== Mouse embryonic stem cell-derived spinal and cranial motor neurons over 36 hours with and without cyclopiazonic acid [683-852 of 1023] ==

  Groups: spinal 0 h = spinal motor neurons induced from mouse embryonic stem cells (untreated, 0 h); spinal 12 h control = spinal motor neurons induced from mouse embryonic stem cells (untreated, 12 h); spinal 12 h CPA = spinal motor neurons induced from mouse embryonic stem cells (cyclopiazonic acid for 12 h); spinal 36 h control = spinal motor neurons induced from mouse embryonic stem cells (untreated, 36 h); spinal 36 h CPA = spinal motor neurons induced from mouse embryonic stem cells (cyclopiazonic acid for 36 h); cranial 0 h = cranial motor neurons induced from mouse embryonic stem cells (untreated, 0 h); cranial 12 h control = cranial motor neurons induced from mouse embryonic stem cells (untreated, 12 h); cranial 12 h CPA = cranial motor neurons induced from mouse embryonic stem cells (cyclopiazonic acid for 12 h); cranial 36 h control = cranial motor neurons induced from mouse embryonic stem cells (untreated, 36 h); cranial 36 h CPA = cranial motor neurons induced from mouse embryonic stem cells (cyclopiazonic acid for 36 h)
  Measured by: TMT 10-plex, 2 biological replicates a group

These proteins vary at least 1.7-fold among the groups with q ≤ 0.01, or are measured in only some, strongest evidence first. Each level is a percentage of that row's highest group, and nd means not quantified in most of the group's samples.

Symbol,Description,spinal 0 h,spinal 12 h control,spinal 12 h CPA,spinal 36 h control,spinal 36 h CPA,cranial 0 h,cranial 12 h control,cranial 12 h CPA,cranial 36 h control,cranial 36 h CPA
Stx8,Syntaxin-8,78,69,60,57,51,100,78,72,58,44
Rbm25,RNA-binding protein 25,100,85,79,75,74,92,67,76,58,53
Nectin2,Nectin-2,85,70,61,61,54,100,96,86,85,62
Ggt7,Glutathione hydrolase 7,53,54,47,50,51,100,83,83,69,65
Mtap,S-methyl-5'-thioadenosine phosphorylase,52,52,61,61,63,55,68,73,79,100
Fam133b,Protein FAM133B,100,85,82,73,66,94,69,80,61,46
Gpd1l,Glycerol-3-phosphate dehydrogenase 1-like protein,57,60,72,73,77,52,67,70,85,100
Nenf,Neudesin,84,80,72,45,57,89,83,100,58,56
Magoh,Protein mago nashi homolog,100,87,73,74,70,83,63,69,59,52
Sema3c,Semaphorin-3C,83,86,74,100,85,53,50,53,59,51
Cdh10,Cadherin-10,54,55,44,45,49,100,81,74,67,50
Fam171a2,Protein FAM171A2,87,80,58,64,56,100,92,78,79,53
Dgki,Diacylglycerol kinase iota,52,55,57,57,65,69,87,87,96,100
Tubb4a,Tubulin beta-4A chain,47,55,61,65,65,50,76,72,98,100
Mtus1,Microtubule-associated tumor suppressor 1 homolog,98,85,70,66,65,100,94,85,66,51
Itm2c,Integral membrane protein 2C,56,62,59,64,64,100,86,97,98,90
Gys1,"Glycogen [starch] synthase, muscle",51,56,63,59,63,56,72,77,75,100
Ing4,Inhibitor of growth protein 4,100,98,73,76,71,72,60,61,51,46
Mia2,Melanoma inhibitory activity protein 2,82,75,65,64,61,100,79,77,66,45
Slc8a2,Sodium/calcium exchanger 2,70,60,58,64,55,90,97,91,100,73
Cnp,"2',3'-cyclic-nucleotide 3'-phosphodiesterase",60,51,53,56,52,87,100,93,100,91
Nrbp2,Nuclear receptor-binding protein 2,49,55,55,67,73,61,70,69,95,100
Mtus2,Microtubule-associated tumor suppressor candidate 2 homolog,100,89,68,65,68,61,61,53,50,50
Fgd5,"FYVE, RhoGEF and PH domain-containing protein 5",50,48,48,48,49,94,91,100,80,86
Pcdhb19,Protocadherin beta 19,80,65,46,74,71,87,100,80,98,69
Gabarapl2,Gamma-aminobutyric acid receptor-associated protein-like 2,68,58,50,53,52,100,95,85,78,68
Igsf10,Immunoglobulin superfamily member 10,50,47,47,60,49,72,86,76,100,78
Gatad2a,Transcriptional repressor p66 alpha,100,90,78,69,69,84,67,68,51,47
Senp7,Sentrin-specific protease 7,100,90,78,78,68,93,77,67,61,52
Snrpb2,U2 small nuclear ribonucleoprotein B'',100,81,79,73,59,99,74,71,58,49
Tcf20,Transcription factor 20,92,86,67,67,61,100,72,63,56,51
Atp1a1,Sodium/potassium-transporting ATPase subunit alpha-1,60,53,54,53,52,81,97,97,100,81
Prkacb,cAMP-dependent protein kinase catalytic subunit beta,63,67,82,93,100,48,62,59,79,86
Xkr7,XK-related protein 7,68,63,53,53,57,90,90,100,86,74
Sema4f,Semaphorin-4F,60,58,55,62,55,78,95,78,100,76
H2az1,Histone H2A.Z,86,100,90,84,63,78,73,65,58,46
Cmc4,Cx9C motif-containing protein 4,97,90,62,59,56,100,83,68,72,47
Cemip2,Cell surface hyaluronidase,66,57,57,52,52,90,85,100,86,83
Rab36,Ras-related protein Rab-36,57,45,59,62,61,68,70,78,83,100
Nradd,Death domain-containing membrane protein NRADD,66,61,53,49,47,100,83,76,62,47
Cnst,Consortin,98,86,66,61,57,100,73,69,51,45
Igsf9b,Protein turtle homolog B,66,60,50,68,72,91,91,83,100,81
F2r,Proteinase-activated receptor 1,56,62,62,57,59,100,91,86,95,82
Camk2d,Calcium/calmodulin-dependent protein kinase type II subunit delta,52,56,62,63,72,65,92,94,99,100
Hpca,Neuron-specific calcium-binding protein hippocalcin,60,59,47,48,50,100,95,92,74,67
Plekha6,Pleckstrin homology domain-containing family A member 6,86,76,56,68,51,100,82,67,67,47
Dysf,Dysferlin,51,48,48,47,51,86,100,100,91,95
Gmds,"GDP-mannose 4,6 dehydratase",54,55,63,65,73,52,64,66,74,100
Maz,Myc-associated zinc finger protein,96,100,82,78,72,92,69,61,58,47
Wdcp,WD repeat and coiled-coil-containing protein,56,62,66,63,70,68,76,79,76,100
Phgdh,D-3-phosphoglycerate dehydrogenase,47,49,56,50,55,57,69,74,68,100
Ap4e1,AP-4 complex subunit epsilon-1,53,58,63,74,74,57,67,73,87,100
Map7d1,MAP7 domain-containing protein 1,96,90,75,71,65,100,92,80,67,52
Rps28,Small ribosomal subunit protein eS28,98,81,73,65,62,100,81,73,61,49
Nfyc,Nuclear transcription factor Y subunit gamma,100,92,72,66,66,90,67,69,52,46
Slc4a8,Electroneutral sodium bicarbonate exchanger 1,68,67,57,68,61,94,98,90,100,71
Stat2,Signal transducer and activator of transcription 2,53,58,64,64,66,59,69,74,79,100
Pcsk1,Neuroendocrine convertase 1,57,55,46,47,55,77,98,84,100,78
Tpm3,Tropomyosin alpha-3 chain,99,100,68,61,61,96,92,89,66,51
Nptxr,Neuronal pentraxin receptor,68,71,49,60,55,100,93,79,81,65
Ckmt1,"Creatine kinase U-type, mitochondrial",54,55,51,64,50,81,88,69,100,77
Mblac2,Acyl-coenzyme A thioesterase MBLAC2,53,52,53,60,53,76,95,87,100,90
Fbxo41,F-box only protein 41,99,95,73,84,62,100,83,75,67,47
Sfrp2,Secreted frizzled-related protein 2,98,100,88,98,94,60,55,57,57,56
Septin5,Septin-5,49,48,47,56,64,61,76,66,81,100
Add2,Beta-adducin,60,57,49,54,53,91,100,86,93,82
Gabbr1,Gamma-aminobutyric acid type B receptor subunit 1,81,65,52,74,52,100,99,59,92,64
Vwa5a,von Willebrand factor A domain-containing protein 5A,57,57,62,62,67,67,87,87,100,96
Enah,Protein enabled homolog,99,78,63,60,58,100,88,91,65,52
Efhd2,EF-hand domain-containing protein D2,99,99,70,63,64,100,79,76,57,47
Sp3,Transcription factor Sp3,100,93,82,78,75,80,66,62,56,52
Prdx2,Peroxiredoxin-2,100,71,59,54,53,87,87,80,70,60
Cyth2,Cytohesin-2,48,47,56,52,60,60,70,78,76,100
Met,Hepatocyte growth factor receptor,61,65,57,56,58,92,97,92,100,84
Gsta4,Glutathione S-transferase A4,100,77,79,67,58,64,60,61,54,48
Snrpf,Small nuclear ribonucleoprotein F,100,82,75,68,64,92,68,68,62,52
Rac3,Ras-related C3 botulinum toxin substrate 3,53,52,57,66,62,59,85,77,100,90
Psmb5,Proteasome subunit beta type-5,100,61,62,55,48,88,93,93,69,65
Cacna1b,Voltage-dependent N-type calcium channel subunit alpha-1B,66,60,52,57,51,94,100,82,94,63
Setd3,Actin-histidine N-methyltransferase,53,56,61,65,65,62,68,69,82,100
Padi2,Protein-arginine deiminase type-2,53,47,53,50,56,89,80,94,87,100
Aprt,Adenine phosphoribosyltransferase,55,59,64,70,69,51,63,73,81,100
Abca1,Phospholipid-transporting ATPase ABCA1,56,64,57,64,60,75,89,68,100,67
Zmat2,Zinc finger matrin-type protein 2,91,85,76,66,66,100,81,75,59,47
Adam23,Disintegrin and metalloproteinase domain-containing protein 23,54,55,53,53,58,83,96,77,100,80
Gatm,"Glycine amidinotransferase, mitochondrial",68,56,55,59,57,91,100,94,92,90
Ctnna2,Catenin alpha-2,63,55,52,55,55,87,100,88,95,75
Radil,Ras-associating and dilute domain-containing protein,56,55,61,61,64,91,96,94,99,100
Tmem50b,Transmembrane protein 50B,63,62,51,57,63,76,81,100,91,99
Cdc37,Hsp90 co-chaperone Cdc37,83,66,55,51,52,100,83,81,60,49
Gls,"Glutaminase kidney isoform, mitochondrial",67,64,66,67,48,100,100,83,99,65
Ociad2,OCIA domain-containing protein 2,62,64,58,62,52,95,97,72,100,64
Bdnf,Neurotrophic factor BDNF precursor form,80,77,100,58,97,62,54,58,50,57
Sp1,Transcription factor Sp1,100,85,78,71,74,69,57,75,49,50
Ube2ql1,Ubiquitin-conjugating enzyme E2Q-like protein 1,77,79,79,100,81,61,57,58,55,55
Znf263,Zinc finger protein 263,96,100,90,75,74,82,75,73,64,49
Stom,Stomatin,62,55,60,58,56,83,93,89,100,79
Ephb2,Ephrin type-B receptor 2,81,65,62,63,57,100,99,99,94,80
Atp2b1,Plasma membrane calcium-transporting ATPase 1,100,84,79,83,77,55,62,60,64,51
Clip1,CAP-Gly domain-containing linker protein 1,92,83,64,59,61,100,90,84,62,49
Sdhaf4,"Succinate dehydrogenase assembly factor 4, mitochondrial",78,92,59,53,50,100,89,83,65,48
Them4,Acyl-coenzyme A thioesterase THEM4,58,51,62,63,49,80,99,80,100,77
Nherf1,Na(+)/H(+) exchange regulatory cofactor NHE-RF1,100,94,75,57,60,80,69,71,54,48
Rnps1,RNA-binding protein with serine-rich domain 1,100,82,86,74,67,96,75,71,64,47
Tp53bp1,TP53-binding protein 1,100,90,80,71,67,88,67,69,53,48
Gosr1,Golgi SNAP receptor complex member 1,92,79,77,76,65,100,76,72,62,50
Cdh2,Cadherin-2,81,74,59,52,62,100,82,92,73,57
Coro1a,Coronin-1A,54,50,50,56,67,74,92,87,90,100
Gcsh,"Glycine cleavage system H protein, mitochondrial",93,100,82,65,61,100,83,80,64,48
Lamtor2,Ragulator complex protein LAMTOR2,93,100,74,80,75,98,76,70,70,56
Col5a1,Collagen alpha-1(V) chain,93,100,73,73,76,69,61,69,51,51
Gab1,GRB2-associated-binding protein 1,100,89,73,64,59,75,64,61,54,48
Wipi1,WD repeat domain phosphoinositide-interacting protein 1,81,69,93,100,94,51,58,55,75,78
Gatc,"Glutamyl-tRNA(Gln) amidotransferase subunit C, mitochondrial",93,82,73,64,55,100,75,65,58,48
Nsg1,Neuronal vesicle trafficking-associated protein 1,74,76,49,64,51,100,73,63,60,48
Nrxn1,Neurexin-1,74,65,56,73,62,80,88,80,100,68
Hspa12a,Heat shock 70 kDa protein 12A,74,75,89,90,100,51,66,68,79,83
Map3k5,Mitogen-activated protein kinase kinase kinase 5,70,73,80,81,100,60,57,50,56,65
Ccn1,CCN family member 1,84,97,98,100,97,56,54,55,58,57
Shmt2,"Serine hydroxymethyltransferase, mitochondrial",60,50,70,63,52,94,100,89,95,87
Diaph3,Protein diaphanous homolog 3,83,90,100,86,87,58,56,54,51,50
Ncoa5,Nuclear receptor coactivator 5,100,78,75,79,62,86,69,67,61,48
Mical1,[F-actin]-monooxygenase MICAL1,59,52,56,49,53,100,96,94,76,82
Dnm3,Dynamin-3,56,62,72,72,78,54,73,75,95,100
Akap17b,A-kinase anchor protein 17B,100,96,93,94,91,66,59,65,57,58
H2-K1,"H-2 class I histocompatibility antigen, K-B alpha chain",56,62,54,56,57,100,76,71,63,63
Nars1,"Asparagine--tRNA ligase, cytoplasmic",49,48,54,53,61,62,70,75,76,100
Ahdc1,Transcription factor Gibbin,100,92,72,81,65,91,70,62,59,54
Bsg,Basigin,91,100,78,73,85,70,58,70,54,51
Psmb7,Proteasome subunit beta type-7,100,67,68,65,52,90,91,92,76,65
Sema3f,Semaphorin-3F,96,94,72,100,86,57,59,51,63,53
Cwc27,Spliceosome-associated protein CWC27 homolog,96,92,78,69,74,100,70,71,57,51
Lcmt1,Leucine carboxyl methyltransferase 1,61,67,84,83,88,53,67,69,79,100
Psph,Phosphoserine phosphatase,55,51,57,50,59,82,78,100,78,85
Sf3a3,Splicing factor 3A subunit 3,100,84,75,67,59,92,70,68,53,49
Fam171b,Protein FAM171B,68,64,53,55,57,100,100,86,86,69
Gars1,Glycine--tRNA ligase,50,50,61,57,68,57,69,74,71,100
Esd,S-formylglutathione hydrolase,58,65,76,80,83,53,64,69,79,100
Srrm4,Serine/arginine repetitive matrix protein 4,91,96,66,65,56,100,70,77,54,51
Me1,NADP-dependent malic enzyme,66,57,55,56,50,80,93,100,71,66
Ptges3,Prostaglandin E synthase 3,56,68,79,73,77,56,69,71,80,100
Ncdn,Neurochondrin,61,65,76,80,87,55,70,74,86,100
Ywhag,14-3-3 protein gamma,91,77,57,56,55,100,88,85,71,53
Mpc1,Mitochondrial pyruvate carrier 1,61,54,68,70,63,85,92,96,100,98
Crip2,Cysteine-rich protein 2,54,54,50,50,53,100,99,85,83,82
Coa7,Cytochrome c oxidase assembly factor 7,100,96,78,69,62,95,72,70,58,52
Mamdc2,MAM domain-containing protein 2,85,90,89,84,100,59,62,55,61,61
Tfrc,Transferrin receptor protein 1,59,56,54,55,57,83,82,100,73,85
Ipo4,Importin-4,56,60,65,67,69,67,78,80,84,100
Slc24a2,Sodium/potassium/calcium exchanger 2,70,63,57,63,54,71,84,77,100,62
Stxbp1,Syntaxin-binding protein 1,63,55,52,53,53,82,98,93,100,73
Grk2,Beta-adrenergic receptor kinase 1,56,59,66,67,69,67,80,82,88,100
Npnt,Nephronectin,100,94,74,83,91,67,56,55,53,53
Prox1,Prospero homeobox protein 1,58,53,56,57,62,100,78,88,84,80
Hip1,Huntingtin-interacting protein 1,67,62,57,56,58,100,99,86,82,77
Gm20390,Nucleoside diphosphate kinase,100,75,69,65,55,96,97,90,77,66
Rab8b,Ras-related protein Rab-8B,64,61,61,59,54,88,100,91,93,75
Plxna2,Plexin-A2,65,62,57,66,61,93,94,100,93,87
Dnajc15,DnaJ homolog subfamily C member 15,60,52,59,57,53,100,92,87,87,87
Dixdc1,Dixin,60,62,51,64,61,96,100,88,82,73
R3hdm4,R3H domain-containing protein 4,60,56,70,59,75,73,78,94,88,100
Glrx5,"Glutaredoxin-related protein 5, mitochondrial",79,76,63,59,51,100,85,79,65,53
Pip4k2b,Phosphatidylinositol 5-phosphate 4-kinase type-2 beta,53,57,62,60,70,61,77,79,83,100
Cntrob,Centrobin,100,96,87,77,79,86,65,70,58,52
Osbpl2,Oxysterol-binding protein-related protein 2,72,78,90,100,100,53,68,70,85,98
Rps27a,Ubiquitin-ribosomal protein eS31 fusion protein,100,88,70,70,57,100,86,84,65,50
Pmvk,Phosphomevalonate kinase,53,57,76,73,71,54,68,74,80,100
Isca2,"Iron-sulfur cluster assembly 2 homolog, mitochondrial",86,84,70,62,56,100,83,75,64,51
Mycbp,c-Myc-binding protein,100,92,79,72,72,100,77,82,55,49
Cacna2d1,Voltage-dependent calcium channel subunit alpha-2/delta-1,66,68,54,52,61,95,100,100,100,79